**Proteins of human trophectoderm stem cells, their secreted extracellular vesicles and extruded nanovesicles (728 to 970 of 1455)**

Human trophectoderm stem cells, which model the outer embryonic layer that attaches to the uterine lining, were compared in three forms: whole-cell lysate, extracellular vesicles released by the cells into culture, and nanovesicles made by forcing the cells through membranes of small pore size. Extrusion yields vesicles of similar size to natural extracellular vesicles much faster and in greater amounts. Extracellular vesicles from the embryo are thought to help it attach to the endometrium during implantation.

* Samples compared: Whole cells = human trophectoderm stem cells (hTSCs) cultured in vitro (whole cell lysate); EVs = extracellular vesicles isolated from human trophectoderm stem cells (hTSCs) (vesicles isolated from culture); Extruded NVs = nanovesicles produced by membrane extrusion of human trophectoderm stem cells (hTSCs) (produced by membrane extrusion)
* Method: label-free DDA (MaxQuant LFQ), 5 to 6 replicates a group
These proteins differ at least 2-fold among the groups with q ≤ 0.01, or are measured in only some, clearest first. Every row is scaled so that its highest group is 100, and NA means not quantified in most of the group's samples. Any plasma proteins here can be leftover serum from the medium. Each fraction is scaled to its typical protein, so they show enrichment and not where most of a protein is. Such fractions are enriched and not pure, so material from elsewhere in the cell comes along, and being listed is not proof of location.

* WLS, Protein wntless homolog  Whole cells = 32, EVs = 91, Extruded NVs = 100
* TRIM21, E3 ubiquitin-protein ligase TRIM21  Whole cells = 18, EVs = 29, Extruded NVs = 100
* PIP4K2A, Phosphatidylinositol 5-phosphate 4-kinase type-2 alpha  Whole cells = 23, EVs = 100, Extruded NVs = NA
* LARP1, La-related protein 1  Whole cells = 100, EVs = 33, Extruded NVs = 75
* APOOL, MICOS complex subunit MIC27  Whole cells = 30, EVs = NA, Extruded NVs = 100
* PIP4K2B, Phosphatidylinositol 5-phosphate 4-kinase type-2 beta  Whole cells = 39, EVs = 100, Extruded NVs = 27
* FAS, Tumor necrosis factor receptor superfamily member 6  Whole cells = 18, EVs = 100, Extruded NVs = NA
* ERAP2, Endoplasmic reticulum aminopeptidase 2  Whole cells = 47, EVs = 15, Extruded NVs = 100
* TNS3, Tensin-3  Whole cells = 52, EVs = 100, Extruded NVs = 34
* FKBP10, Peptidyl-prolyl cis-trans isomerase FKBP10  Whole cells = 100, EVs = 40, Extruded NVs = 40
* FBLN1, Fibulin-1  Whole cells = 80, EVs = 100, Extruded NVs = 24
* ATP5PB, ATP synthase peripheral stalk subunit b, mitochondrial  Whole cells = 10, EVs = NA, Extruded NVs = 100
* RPLP2, Large ribosomal subunit protein P2  Whole cells = 91, EVs = 31, Extruded NVs = 100
* MYOF, Myoferlin  Whole cells = 42, EVs = 100, Extruded NVs = 92
* ABR, Active breakpoint cluster region-related protein  Whole cells = 34, EVs = 100, Extruded NVs = NA
* TMED5, Transmembrane emp24 domain-containing protein 5  Whole cells = 33, EVs = NA, Extruded NVs = 100
* CAST, Calpastatin  Whole cells = 100, EVs = 28, Extruded NVs = NA
* TOLLIP, Toll-interacting protein  Whole cells = 27, EVs = 100, Extruded NVs = NA
* HACD3, Very-long-chain (3R)-3-hydroxyacyl-CoA dehydratase 3  Whole cells = 45, EVs = 24, Extruded NVs = 100
* AHCYL1, S-adenosylhomocysteine hydrolase-like protein 1  Whole cells = 38, EVs = 100, Extruded NVs = 33
* PGAM1, Phosphoglycerate mutase 1  Whole cells = 73, EVs = 100, Extruded NVs = 11
* NUDC, Nuclear migration protein nudC  Whole cells = 100, EVs = 37, Extruded NVs = NA
* PRDX3, Thioredoxin-dependent peroxide reductase, mitochondrial  Whole cells = 88, EVs = 36, Extruded NVs = 100
* CEMIP, Cell migration-inducing and hyaluronan-binding protein  Whole cells = 18, EVs = 100, Extruded NVs = 73
* RPS17, Small ribosomal subunit protein eS17  Whole cells = 100, EVs = 32, Extruded NVs = 52
* TRIM25, E3 ubiquitin/ISG15 ligase TRIM25  Whole cells = 53, EVs = 34, Extruded NVs = 100
* EIF2A, Eukaryotic translation initiation factor 2A  Whole cells = 97, EVs = 35, Extruded NVs = 100
* CNRIP1, CB1 cannabinoid receptor-interacting protein 1  Whole cells = 29, EVs = 100, Extruded NVs = NA
* SNRPD2, Small nuclear ribonucleoprotein Sm D2  Whole cells = 100, EVs = NA, Extruded NVs = 33
* PRPF19, Pre-mRNA-processing factor 19  Whole cells = 35, EVs = NA, Extruded NVs = 100
* SKIC2, Superkiller complex protein 2  Whole cells = 35, EVs = 29, Extruded NVs = 100
* ATP6V1A, V-type proton ATPase catalytic subunit A  Whole cells = 90, EVs = 100, Extruded NVs = 25
* PLOD3, Multifunctional procollagen lysine hydroxylase and glycosyltransferase LH3  Whole cells = 100, EVs = 37, Extruded NVs = 70
* RAB31, Ras-related protein Rab-31  Whole cells = NA, EVs = 100, Extruded NVs = 26
* MRPL21, Large ribosomal subunit protein bL21m  Whole cells = 15, EVs = NA, Extruded NVs = 100
* MDH2, Malate dehydrogenase, mitochondrial  Whole cells = 92, EVs = 39, Extruded NVs = 100
* FLNC, Filamin-C  Whole cells = 100, EVs = 40, Extruded NVs = 34
* HLA-C, HLA class I histocompatibility antigen, C alpha chain  Whole cells = 21, EVs = 100, Extruded NVs = 49
* DDX6, Probable ATP-dependent RNA helicase DDX6  Whole cells = 100, EVs = 72, Extruded NVs = 37
* BTF3, Transcription factor BTF3  Whole cells = 100, EVs = 38, Extruded NVs = NA
* ANO10, Anoctamin-10  Whole cells = 39, EVs = 34, Extruded NVs = 100
* FRYL, Protein furry homolog-like  Whole cells = 25, EVs = NA, Extruded NVs = 100
* FLOT2, Flotillin-2  Whole cells = 40, EVs = 97, Extruded NVs = 100
* CISD1, CDGSH iron-sulfur domain-containing protein 1  Whole cells = 30, EVs = NA, Extruded NVs = 100
* PBXIP1, Pre-B-cell leukemia transcription factor-interacting protein 1  Whole cells = 34, EVs = 25, Extruded NVs = 100
* BAG3, BAG family molecular chaperone regulator 3  Whole cells = 100, EVs = 42, Extruded NVs = NA
* RPS9, Small ribosomal subunit protein uS4  Whole cells = 69, EVs = 39, Extruded NVs = 100
* PRKAA1, 5'-AMP-activated protein kinase catalytic subunit alpha-1  Whole cells = 36, EVs = 100, Extruded NVs = 44
* UQCRH/UQCRHL, Cytochrome b-c1 complex subunit 6, mitochondrial  Whole cells = 26, EVs = NA, Extruded NVs = 100
* PLEKHO2, Pleckstrin homology domain-containing family O member 2  Whole cells = 24, EVs = 100, Extruded NVs = NA
* EDC4, Enhancer of mRNA-decapping protein 4  Whole cells = 100, EVs = 21, Extruded NVs = 60
* SF3A3, Splicing factor 3A subunit 3  Whole cells = 100, EVs = NA, Extruded NVs = 26
* STMN1, Stathmin  Whole cells = 100, EVs = 43, Extruded NVs = NA
* GRPEL1, GrpE protein homolog 1, mitochondrial  Whole cells = 48, EVs = 23, Extruded NVs = 100
* OPA1, Dynamin-like GTPase OPA1, mitochondrial  Whole cells = 34, EVs = NA, Extruded NVs = 100
* USP5, Ubiquitin carboxyl-terminal hydrolase 5  Whole cells = 68, EVs = 100, Extruded NVs = 29
* MYDGF, Myeloid-derived growth factor  Whole cells = 100, EVs = 38, Extruded NVs = 56
* CNTNAP1, Contactin-associated protein 1  Whole cells = 29, EVs = 33, Extruded NVs = 100
* MTOR, Serine/threonine-protein kinase mTOR  Whole cells = 29, EVs = 71, Extruded NVs = 100
* UCHL5, Ubiquitin carboxyl-terminal hydrolase isozyme L5  Whole cells = 100, EVs = 36, Extruded NVs = NA
* STK26, Serine/threonine-protein kinase 26  Whole cells = 23, EVs = 100, Extruded NVs = NA
* RHEB, GTP-binding protein Rheb  Whole cells = 30, EVs = 100, Extruded NVs = NA
* ANTXR1, Anthrax toxin receptor 1  Whole cells = NA, EVs = 100, Extruded NVs = 35
* RPS10/RPS10P5, Small ribosomal subunit protein eS10  Whole cells = 92, EVs = 37, Extruded NVs = 100
* VWA8, von Willebrand factor A domain-containing protein 8  Whole cells = 21, EVs = NA, Extruded NVs = 100
* SEC24C, Protein transport protein Sec24C  Whole cells = 74, EVs = 37, Extruded NVs = 100
* RNPEP, Aminopeptidase B  Whole cells = 100, EVs = 100, Extruded NVs = 18
* DHX30, ATP-dependent RNA helicase DHX30  Whole cells = 41, EVs = NA, Extruded NVs = 100
* ATP13A1, Endoplasmic reticulum transmembrane helix translocase  Whole cells = 23, EVs = NA, Extruded NVs = 100
* VPS4A, Vacuolar protein sorting-associated protein 4A  Whole cells = 80, EVs = 100, Extruded NVs = 34
* GOLT1B, Vesicle transport protein GOT1B  Whole cells = 16, EVs = 14, Extruded NVs = 100
* ATP5MG, ATP synthase F(0) complex subunit g, mitochondrial  Whole cells = 15, EVs = NA, Extruded NVs = 100
* GALNT1, Polypeptide N-acetylgalactosaminyltransferase 1  Whole cells = 27, EVs = NA, Extruded NVs = 100
* PDIA4, Protein disulfide-isomerase A4  Whole cells = 100, EVs = 39, Extruded NVs = 58
* ARL6IP5, PRA1 family protein 3  Whole cells = 33, EVs = 33, Extruded NVs = 100
* TMEM256, Transmembrane protein 256  Whole cells = 28, EVs = NA, Extruded NVs = 100
* TMEM214, Transmembrane protein 214  Whole cells = 38, EVs = NA, Extruded NVs = 100
* SOD2, Superoxide dismutase [Mn], mitochondrial  Whole cells = 49, EVs = 26, Extruded NVs = 100
* COPB1, Coatomer subunit beta  Whole cells = 100, EVs = 38, Extruded NVs = 98
* MTHFD1, C-1-tetrahydrofolate synthase, cytoplasmic  Whole cells = 100, EVs = 86, Extruded NVs = 38
* TOM1, Target of Myb1 membrane trafficking protein  Whole cells = 38, EVs = 100, Extruded NVs = NA
* NUCB2, Nucleobindin-2  Whole cells = 79, EVs = 28, Extruded NVs = 100
* LNPK, Endoplasmic reticulum junction formation protein lunapark  Whole cells = 31, EVs = NA, Extruded NVs = 100
* CAT, Catalase  Whole cells = 29, EVs = NA, Extruded NVs = 100
* PREB, Guanine nucleotide-exchange factor SEC12  Whole cells = 22, EVs = NA, Extruded NVs = 100
* CDC42BPB, Serine/threonine-protein kinase MRCK beta  Whole cells = 33, EVs = 98, Extruded NVs = 100
* YARS1, Tyrosine--tRNA ligase, cytoplasmic  Whole cells = 100, EVs = 83, Extruded NVs = 41
* UBXN4, UBX domain-containing protein 4  Whole cells = 42, EVs = NA, Extruded NVs = 100
* PC, Pyruvate carboxylase, mitochondrial  Whole cells = 20, EVs = NA, Extruded NVs = 100
* NMT1, Glycylpeptide N-tetradecanoyltransferase 1  Whole cells = 100, EVs = 32, Extruded NVs = 57
* H4C1, Histone H4  Whole cells = 100, EVs = 32, Extruded NVs = 77
* ARPC3, Actin-related protein 2/3 complex subunit 3  Whole cells = 27, EVs = 100, Extruded NVs = NA
* PDHA1, Pyruvate dehydrogenase E1 component subunit alpha, somatic form, mitochondrial  Whole cells = 52, EVs = 27, Extruded NVs = 100
* IQGAP1, Ras GTPase-activating-like protein IQGAP1  Whole cells = 52, EVs = 100, Extruded NVs = 43
* RACK1, Small ribosomal subunit protein RACK1  Whole cells = 69, EVs = 32, Extruded NVs = 100
* PMPCB, Mitochondrial-processing peptidase subunit beta  Whole cells = 34, EVs = NA, Extruded NVs = 100
* TMX2, Thioredoxin-related transmembrane protein 2  Whole cells = 32, EVs = 23, Extruded NVs = 100
* NSFL1C, NSFL1 cofactor p47  Whole cells = 100, EVs = 38, Extruded NVs = NA
* G3BP1, Ras GTPase-activating protein-binding protein 1  Whole cells = 100, EVs = 51, Extruded NVs = 36
* HYOU1, Hypoxia up-regulated protein 1  Whole cells = 100, EVs = 50, Extruded NVs = 41
* SND1, Staphylococcal nuclease domain-containing protein 1  Whole cells = 100, EVs = 46, Extruded NVs = 100
* ACTR2, Actin-related protein 2  Whole cells = 56, EVs = 100, Extruded NVs = 22
* PALM2AKAP2, PALM2-AKAP2 fusion protein  Whole cells = 100, EVs = 44, Extruded NVs = 37
* SGPL1, Sphingosine-1-phosphate lyase 1  Whole cells = 22, EVs = NA, Extruded NVs = 100
* CYP2S1, Cytochrome P450 2S1  Whole cells = 34, EVs = 30, Extruded NVs = 100
* CBR1, Carbonyl reductase [NADPH] 1  Whole cells = 100, EVs = 99, Extruded NVs = 23
* GSPT1, Eukaryotic peptide chain release factor GTP-binding subunit ERF3A  Whole cells = 66, EVs = 100, Extruded NVs = 28
* MESD, LRP chaperone MESD  Whole cells = 100, EVs = 32, Extruded NVs = 59
* IGF2BP1, Insulin-like growth factor 2 mRNA-binding protein 1  Whole cells = 80, EVs = 34, Extruded NVs = 100
* HSD17B12, Very-long-chain 3-oxoacyl-CoA reductase  Whole cells = 44, EVs = 35, Extruded NVs = 100
* CCN1, CCN family member 1  Whole cells = 27, EVs = 100, Extruded NVs = 46
* OCIAD1, OCIA domain-containing protein 1  Whole cells = 26, EVs = NA, Extruded NVs = 100
* MRPL37, Large ribosomal subunit protein mL37  Whole cells = 28, EVs = NA, Extruded NVs = 100
* MANF, Mesencephalic astrocyte-derived neurotrophic factor  Whole cells = 100, EVs = 33, Extruded NVs = 54
* PRKCD, Protein kinase C delta type  Whole cells = 31, EVs = 100, Extruded NVs = 53
* BCAM, Basal cell adhesion molecule  Whole cells = NA, EVs = 100, Extruded NVs = 30
* NAA10, N-alpha-acetyltransferase 10  Whole cells = 100, EVs = 57, Extruded NVs = 32
* PEX14, Peroxisomal membrane protein PEX14  Whole cells = 28, EVs = NA, Extruded NVs = 100
* FLII, Protein flightless-1 homolog  Whole cells = 87, EVs = 38, Extruded NVs = 100
* SERPINE1, Plasminogen activator inhibitor 1  Whole cells = 32, EVs = 100, Extruded NVs = 22
* RSU1, Ras suppressor protein 1  Whole cells = 49, EVs = 100, Extruded NVs = 31
* PTPN1, Tyrosine-protein phosphatase non-receptor type 1  Whole cells = 58, EVs = 34, Extruded NVs = 100
* MRPL22, Large ribosomal subunit protein uL22m  Whole cells = 23, EVs = NA, Extruded NVs = 100
* FH, Fumarate hydratase, mitochondrial  Whole cells = 68, EVs = 33, Extruded NVs = 100
* MAPRE1, Microtubule-associated protein RP/EB family member 1  Whole cells = 100, EVs = 33, Extruded NVs = NA
* RCN2, Reticulocalbin-2  Whole cells = 100, EVs = 30, Extruded NVs = 85
* MRC2, C-type mannose receptor 2  Whole cells = 32, EVs = 33, Extruded NVs = 100
* SNTB2, Beta-2-syntrophin  Whole cells = 32, EVs = 100, Extruded NVs = 37
* SNRPN/SNRPB, Small nuclear ribonucleoprotein-associated protein N  Whole cells = 100, EVs = 32, Extruded NVs = 78
* NDUFB3, NADH dehydrogenase [ubiquinone] 1 beta subcomplex subunit 3  Whole cells = 28, EVs = NA, Extruded NVs = 100
* ERAP1, Endoplasmic reticulum aminopeptidase 1  Whole cells = 80, EVs = 36, Extruded NVs = 100
* PALLD, Palladin  Whole cells = 100, EVs = 24, Extruded NVs = 22
* RAB5A, Ras-related protein Rab-5A  Whole cells = 39, EVs = 100, Extruded NVs = 46
* AK3, GTP:AMP phosphotransferase AK3, mitochondrial  Whole cells = 47, EVs = 27, Extruded NVs = 100
* AFG3L2, Mitochondrial inner membrane m-AAA protease component AFG3L2  Whole cells = 21, EVs = NA, Extruded NVs = 100
* NQO1, NAD(P)H dehydrogenase [quinone] 1  Whole cells = 49, EVs = 100, Extruded NVs = NA
* SMAD3, Mothers against decapentaplegic homolog 3  Whole cells = 33, EVs = 100, Extruded NVs = 54
* NPLOC4, Nuclear protein localization protein 4 homolog  Whole cells = 100, EVs = 47, Extruded NVs = 32
* COASY, Bifunctional coenzyme A synthase  Whole cells = 57, EVs = 100, Extruded NVs = 35
* PCBP1, Poly(rC)-binding protein 1  Whole cells = 100, EVs = 66, Extruded NVs = 28
* CHORDC1, Cysteine and histidine-rich domain-containing protein 1  Whole cells = 100, EVs = 35, Extruded NVs = NA
* SLC25A22, Mitochondrial glutamate carrier 1  Whole cells = 35, EVs = NA, Extruded NVs = 100
* VARS1, Valine--tRNA ligase  Whole cells = 100, EVs = 38, Extruded NVs = 72
* CYCS, Cytochrome c  Whole cells = 100, EVs = 23, Extruded NVs = 43
* AP2M1, AP-2 complex subunit mu  Whole cells = 39, EVs = 100, Extruded NVs = 87
* PRKCSH, Glucosidase 2 subunit beta  Whole cells = 100, EVs = 34, Extruded NVs = 84
* SCAMP3, Secretory carrier-associated membrane protein 3  Whole cells = 53, EVs = 32, Extruded NVs = 100
* CPNE3, Copine-3  Whole cells = 36, EVs = 100, Extruded NVs = NA
* VPS11, Vacuolar protein sorting-associated protein 11 homolog  Whole cells = 26, EVs = NA, Extruded NVs = 100
* ACADM, Medium-chain specific acyl-CoA dehydrogenase, mitochondrial  Whole cells = 39, EVs = NA, Extruded NVs = 100
* UGP2, UTP--glucose-1-phosphate uridylyltransferase  Whole cells = 97, EVs = 100, Extruded NVs = 20
* PA2G4, Proliferation-associated protein 2G4  Whole cells = 77, EVs = 40, Extruded NVs = 100
* VPS16, Vacuolar protein sorting-associated protein 16 homolog  Whole cells = 34, EVs = 44, Extruded NVs = 100
* CRELD1, Protein disulfide isomerase CRELD1  Whole cells = 21, EVs = NA, Extruded NVs = 100
* NUMA1, Nuclear mitotic apparatus protein 1  Whole cells = 100, EVs = NA, Extruded NVs = 32
* SRP54, Signal recognition particle subunit SRP54  Whole cells = 100, EVs = 45, Extruded NVs = 36
* DNAJC13, DnaJ homolog subfamily C member 13  Whole cells = 34, EVs = 43, Extruded NVs = 100
* MVP, Major vault protein  Whole cells = 41, EVs = 82, Extruded NVs = 100
* TWF2, Twinfilin-2  Whole cells = 51, EVs = 100, Extruded NVs = 30
* IKBKG, NF-kappa-B essential modulator  Whole cells = 41, EVs = NA, Extruded NVs = 100
* EXOC4, Exocyst complex component 4  Whole cells = 35, EVs = 100, Extruded NVs = 85
* RANGAP1, Ran GTPase-activating protein 1  Whole cells = 100, EVs = 59, Extruded NVs = 33
* EXOC7, Exocyst complex component 7  Whole cells = 43, EVs = 100, Extruded NVs = 41
* RPL23, Large ribosomal subunit protein uL14  Whole cells = 93, EVs = 33, Extruded NVs = 100
* LARS1, Leucine--tRNA ligase, cytoplasmic  Whole cells = 72, EVs = 44, Extruded NVs = 100
* COL1A2, Collagen alpha-2(I) chain  Whole cells = 100, EVs = 27, Extruded NVs = 71
* FAM162A, Protein FAM162A  Whole cells = 28, EVs = NA, Extruded NVs = 100
* FEN1, Flap endonuclease 1  Whole cells = 100, EVs = NA, Extruded NVs = 35
* SUGT1, Protein SGT1 homolog  Whole cells = 100, EVs = 34, Extruded NVs = NA
* LRP1, Prolow-density lipoprotein receptor-related protein 1  Whole cells = 38, EVs = 75, Extruded NVs = 100
* TMEM263, Transmembrane protein 263  Whole cells = 100, EVs = 32, Extruded NVs = NA
* IPO9, Importin-9  Whole cells = 100, EVs = 72, Extruded NVs = 28
* LAMP1, Lysosome-associated membrane glycoprotein 1  Whole cells = 18, EVs = 56, Extruded NVs = 100
* ATP6AP2, Renin receptor  Whole cells = 36, EVs = NA, Extruded NVs = 100
* AP2S1, AP-2 complex subunit sigma  Whole cells = 27, EVs = 100, Extruded NVs = 48
* P4HA2, Prolyl 4-hydroxylase subunit alpha-2  Whole cells = 98, EVs = 39, Extruded NVs = 100
* ATP6AP1, V-type proton ATPase subunit S1  Whole cells = 34, EVs = NA, Extruded NVs = 100
* NDUFS2, NADH dehydrogenase [ubiquinone] iron-sulfur protein 2, mitochondrial  Whole cells = 35, EVs = NA, Extruded NVs = 100
* PPIB, Peptidyl-prolyl cis-trans isomerase B  Whole cells = 100, EVs = 41, Extruded NVs = 79
* PSMB4, Proteasome subunit beta type-4  Whole cells = 89, EVs = 100, Extruded NVs = 33
* NSDHL, Sterol-4-alpha-carboxylate 3-dehydrogenase, decarboxylating  Whole cells = 38, EVs = 19, Extruded NVs = 100
* NDUFB7, NADH dehydrogenase [ubiquinone] 1 beta subcomplex subunit 7  Whole cells = 30, EVs = NA, Extruded NVs = 100
* B4DLN1, cDNA FLJ60124, highly similar to Mitochondrial dicarboxylate carrier  Whole cells = 24, EVs = NA, Extruded NVs = 100
* RPS5, Small ribosomal subunit protein uS7  Whole cells = 100, EVs = 37, Extruded NVs = 81
* TGFBI, Transforming growth factor-beta-induced protein ig-h3  Whole cells = 61, EVs = 100, Extruded NVs = 36
* STAM, Signal transducing adapter molecule 1  Whole cells = 49, EVs = 100, Extruded NVs = NA
* PGLS, 6-phosphogluconolactonase  Whole cells = 100, EVs = 79, Extruded NVs = 30
* ZC3HAV1, Zinc finger CCCH-type antiviral protein 1  Whole cells = 71, EVs = 100, Extruded NVs = 43
* SPCS2, Signal peptidase complex subunit 2  Whole cells = 42, EVs = 31, Extruded NVs = 100
* SCD, Stearoyl-CoA desaturase  Whole cells = 47, EVs = NA, Extruded NVs = 100
* GFPT1, Glutamine--fructose-6-phosphate aminotransferase [isomerizing] 1  Whole cells = 53, EVs = 46, Extruded NVs = 100
* ELOC, Elongin-C  Whole cells = 100, EVs = 57, Extruded NVs = 40
* MARCHF5, E3 ubiquitin-protein ligase MARCHF5  Whole cells = 17, EVs = NA, Extruded NVs = 100
* SPCS3, Signal peptidase complex subunit 3  Whole cells = 42, EVs = 33, Extruded NVs = 100
* RPS2, Small ribosomal subunit protein uS5  Whole cells = 44, EVs = 38, Extruded NVs = 100
* GMPS, GMP synthase [glutamine-hydrolyzing]  Whole cells = 100, EVs = 25, Extruded NVs = NA
* EIF4E, Eukaryotic translation initiation factor 4E  Whole cells = 100, EVs = 43, Extruded NVs = NA
* MX1, Interferon-induced GTP-binding protein Mx1  Whole cells = 100, EVs = 33, Extruded NVs = 47
* CAVIN1, Caveolae-associated protein 1  Whole cells = 90, EVs = 44, Extruded NVs = 100
* MAP1B, Microtubule-associated protein 1B  Whole cells = 100, EVs = 42, Extruded NVs = 68
* NUP54, Nucleoporin p54  Whole cells = 100, EVs = 37, Extruded NVs = NA
* SURF4, Surfeit locus protein 4  Whole cells = 20, EVs = 40, Extruded NVs = 100
* DNAAF5, Dynein axonemal assembly factor 5  Whole cells = 59, EVs = 36, Extruded NVs = 100
* ILK, Scaffold protein ILK  Whole cells = 41, EVs = 100, Extruded NVs = 60
* DNMBP, Dynamin-binding protein  Whole cells = 79, EVs = 100, Extruded NVs = 41
* CUL1, Cullin-1  Whole cells = 42, EVs = 81, Extruded NVs = 100
* PSMD4, 26S proteasome non-ATPase regulatory subunit 4  Whole cells = 100, EVs = 40, Extruded NVs = NA
* PLOD2, Procollagen-lysine 5-dioxygenase  Whole cells = 100, EVs = 44, Extruded NVs = 99
* LANCL1, Glutathione S-transferase LANCL1  Whole cells = 48, EVs = 100, Extruded NVs = NA
* PAFAH1B1, Platelet-activating factor acetylhydrolase IB subunit beta  Whole cells = 41, EVs = 42, Extruded NVs = 100
* PRCP, Lysosomal Pro-X carboxypeptidase  Whole cells = 100, EVs = NA, Extruded NVs = 36
* CYP51A1, Lanosterol 14-alpha demethylase  Whole cells = 39, EVs = NA, Extruded NVs = 100
* UPF1, Regulator of nonsense transcripts 1  Whole cells = 95, EVs = 46, Extruded NVs = 100
* TIMM50, Mitochondrial import inner membrane translocase subunit TIM50  Whole cells = 38, EVs = NA, Extruded NVs = 100
* HK1, Hexokinase-1  Whole cells = 100, EVs = 30, Extruded NVs = 58
* ABI1, Abl interactor 1  Whole cells = 30, EVs = 100, Extruded NVs = 40
* SEC31A, Protein transport protein Sec31A  Whole cells = 100, EVs = 32, Extruded NVs = 27
* TNC, Tenascin  Whole cells = 86, EVs = 100, Extruded NVs = 27
* LUZP1, Leucine zipper protein 1  Whole cells = 100, EVs = NA, Extruded NVs = 35
* TBCD, Tubulin-specific chaperone D  Whole cells = 49, EVs = 45, Extruded NVs = 100
* RHOT2, Mitochondrial Rho GTPase 2  Whole cells = 26, EVs = NA, Extruded NVs = 100
* STAT1, Signal transducer and activator of transcription 1-alpha/beta  Whole cells = 100, EVs = 64, Extruded NVs = 30
* CLPTM1L, Lipid scramblase CLPTM1L  Whole cells = 25, EVs = 42, Extruded NVs = 100
* CMPK1, UMP-CMP kinase  Whole cells = 43, EVs = 100, Extruded NVs = NA
* RAB6A, Ras-related protein Rab-6A  Whole cells = 42, EVs = 62, Extruded NVs = 100
* RTCB, RNA-splicing ligase RtcB homolog  Whole cells = 78, EVs = 42, Extruded NVs = 100
* AP3M1, AP-3 complex subunit mu-1  Whole cells = 100, EVs = 42, Extruded NVs = 60
* EXOC1, Exocyst complex component 1  Whole cells = 43, EVs = 100, Extruded NVs = 57
* SKIC8, Superkiller complex protein 8  Whole cells = 53, EVs = 43, Extruded NVs = 100
* RPL4, Large ribosomal subunit protein uL4  Whole cells = 58, EVs = 42, Extruded NVs = 100
* MAGT1, Dolichyl-diphosphooligosaccharide--protein glycosyltransferase subunit MAGT1  Whole cells = 35, EVs = NA, Extruded NVs = 100
* UQCC2, Ubiquinol-cytochrome c reductase complex assembly factor 2  Whole cells = 27, EVs = NA, Extruded NVs = 100
* TMEM33, Transmembrane protein 33  Whole cells = 55, EVs = 25, Extruded NVs = 100
* HSPA2, Heat shock-related 70 kDa protein 2  Whole cells = 100, EVs = 94, Extruded NVs = 41
* INF2, Inverted formin-2  Whole cells = 100, EVs = 36, Extruded NVs = 61
* YAP1, Transcriptional coactivator YAP1  Whole cells = 100, EVs = 40, Extruded NVs = NA
* PTDSS2, Phosphatidylserine synthase 2  Whole cells = 20, EVs = NA, Extruded NVs = 100
* ABCB6, ATP-binding cassette sub-family B member 6  Whole cells = 30, EVs = 76, Extruded NVs = 100
* TEX10, Testis-expressed protein 10  Whole cells = 39, EVs = NA, Extruded NVs = 100
* RECQL, ATP-dependent DNA helicase Q1  Whole cells = 44, EVs = NA, Extruded NVs = 100
* SERPINH1, Serpin H1  Whole cells = 100, EVs = 55, Extruded NVs = 28
* TNPO1, Transportin-1  Whole cells = 100, EVs = 72, Extruded NVs = 49
* RPL18A, Large ribosomal subunit protein eL20  Whole cells = 30, EVs = 55, Extruded NVs = 100